== Negative-mode lipid profile of rat supraspinatus muscle over 60 days after rotator cuff tear ==

Rats had the supraspinatus tendon torn on both shoulders, and the left and right supraspinatus muscles were collected at the time of surgery (day 0, uninjured baseline) or at 10, 30 or 60 days afterwards. Untreated rotator cuff tears are known to cause atrophy of the detached muscle and progressive fatty infiltration. Lipids were measured by reversed-phase LC-MS in negative ion mode, which favours acidic phospholipids such as cardiolipin, phosphatidylserine and phosphatidylglycerol, as well as phosphatidylethanolamine.

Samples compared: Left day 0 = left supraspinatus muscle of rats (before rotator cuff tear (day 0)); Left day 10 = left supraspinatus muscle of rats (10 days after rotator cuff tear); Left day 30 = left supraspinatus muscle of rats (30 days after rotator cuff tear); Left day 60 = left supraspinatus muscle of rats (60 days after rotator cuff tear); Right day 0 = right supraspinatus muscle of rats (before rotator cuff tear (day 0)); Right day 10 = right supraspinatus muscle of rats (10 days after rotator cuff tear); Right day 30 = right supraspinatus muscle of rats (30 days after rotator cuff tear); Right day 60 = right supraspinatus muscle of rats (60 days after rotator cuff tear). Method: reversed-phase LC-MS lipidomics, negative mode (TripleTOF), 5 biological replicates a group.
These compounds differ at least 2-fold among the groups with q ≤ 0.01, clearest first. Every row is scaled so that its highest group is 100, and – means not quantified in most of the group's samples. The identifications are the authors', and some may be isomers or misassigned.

compound,Left day 0,Left day 10,Left day 30,Left day 60,Right day 0,Right day 10,Right day 30,Right day 60
PS 38:3,20,68,81,72,23,71,86,100
PE 32:1,21,35,88,44,21,44,100,40
CL 76:12,71,19,27,100,84,27,8,27
PC 34:4,18,79,94,82,23,82,100,89
PC 33:3,100,51,22,24,67,43,28,32
CL 66:1,24,32,70,29,25,30,100,32
PG 34:1,68,32,81,55,65,35,100,70
CL 72:8,100,51,26,93,73,52,14,79
PC 42:10,37,66,41,100,43,66,20,80
PC 40:6,100,63,36,63,80,76,24,74
PE 34:3,26,56,83,38,30,59,100,56
PC 39:6,87,61,22,72,100,65,18,48
PE P-36:5,33,88,79,80,39,99,68,100
PE P-38:4,39,99,99,84,44,100,99,94
PE P-40:6,60,100,44,60,56,97,39,45
PC 38:6,100,74,45,53,96,74,28,57
PG 42:10,21,69,39,44,26,100,37,49
CL 70:5,28,46,72,34,35,47,100,41
PS 38:4,28,52,100,42,28,52,81,58
CL 76:10,100,32,28,23,81,30,27,31
CL 78:12,100,49,31,19,37,44,15,27
CL 82:8,100,58,45,68,99,56,39,60
PE 36:5,34,82,84,67,32,76,100,71
PA 42:4,100,32,44,34,82,27,58,29
CL 82:15,100,41,29,25,87,34,39,35
PE P-38:3,37,100,68,100,40,87,67,86
PE 34:1,41,51,100,61,45,57,99,61
PA 43:5,68,87,29,88,62,90,27,100
PG 34:2,82,45,100,84,95,38,88,89
PG 40:8,22,86,47,53,25,100,58,56
PG 44:12,29,93,44,73,31,100,34,75
PE 41:6,85,69,31,69,100,70,29,72
PS 34:1,29,56,100,36,27,58,78,52
CL 66:3,20,30,75,25,37,33,100,31
PG 32:1,43,35,98,79,46,20,100,62
PC 40:8,72,100,56,86,80,67,29,67
CL 82:9,100,44,32,54,77,89,33,62
PS 41:6,85,52,35,100,73,51,25,66
PS 36:1,40,77,100,82,52,78,74,86
PI 36:1,27,60,92,90,39,73,100,59
PE 40:5,100,67,51,87,82,69,43,90
PS 36:2,42,85,100,82,43,71,93,79
PE P-36:4,41,83,93,100,41,81,76,75
PC 35:0,75,58,32,100,70,56,25,53
CL 80:7,100,45,57,42,92,43,67,54
PE 40:6,100,74,42,94,99,76,41,81
PG 36:3,30,68,89,40,29,77,100,36
CL 84:15,100,32,24,37,68,22,30,34
CL 72:5,46,32,76,38,41,31,100,59
CL 78:11,100,47,63,60,95,45,74,62
CL 84:13,100,68,29,32,89,60,37,25
PG 40:7,32,100,70,88,45,97,78,93
CL 82:17,100,33,37,33,96,27,31,50
PE 38:7,44,68,91,34,47,68,100,62
PE 35:3,41,41,91,59,34,36,100,74
PE P-34:3,45,84,100,41,45,94,87,39
PE 39:6,100,70,51,79,85,62,38,77
PE 36:3,47,48,92,51,48,50,100,63
CL 70:1,64,48,89,66,71,52,100,60
CL 76:3,96,45,73,78,85,35,80,100
PG 44:11,31,67,32,87,34,100,39,71
PE 32:2,26,35,64,37,36,59,100,49
PI 40:4,53,100,46,70,94,66,26,64
CL 78:13,62,45,82,37,49,61,100,63
CL 74:9,51,59,90,49,36,61,100,68
PE 35:4,51,96,100,49,38,95,93,63
PE 36:0,40,100,53,87,44,75,81,89
CL 80:9,94,48,52,80,100,54,43,81
PI 36:2,37,92,80,54,40,100,65,58
PC 40:7,100,86,52,78,88,90,42,62
CL 78:6,100,90,48,40,86,89,42,55
PC 32:1,46,82,90,74,43,96,100,66
CL 78:8,52,47,79,63,49,53,100,59
PI 38:5,43,76,100,63,45,51,89,64
CL 74:4,57,47,95,50,56,47,100,73
PC 37:6,100,75,54,81,82,81,42,66
PC 37:4,100,62,53,53,92,69,46,61
PS 40:5,47,72,94,97,48,74,69,100
PI 38:3,52,85,69,78,55,87,43,100
CL 76:7,100,59,78,49,87,54,83,61
PE P-35:0,100,76,41,66,83,89,50,62
PS 40:4,46,63,83,100,47,71,51,98
PS 37:1,64,100,49,62,55,66,47,36
LPE 17:0,95,45,76,51,100,48,67,56
PE 42:10,95,59,100,48,91,64,100,64
CL 82:7,100,52,59,46,76,48,59,56
CL 74:3,100,66,76,73,89,48,47,71
CL 82:5,47,47,74,99,65,61,63,100
PI 40:5,55,82,57,100,60,83,47,83

Several cardiolipins, such as CL 76:10, CL 82:15 and CL 82:8, are highest in the day-0 muscle and lower after injury. Cardiolipin sits in the inner mitochondrial membrane, so this may reflect a loss of mitochondrial content, though other cardiolipins such as CL 66:1 and CL 70:5 instead peak at day 30. Ether-linked PE species (PE P-38:4, PE P-36:5) and PS 38:3 rise after the tear in both shoulders. Both sides were injured, so left and right act as paired repeats, not as injured and control.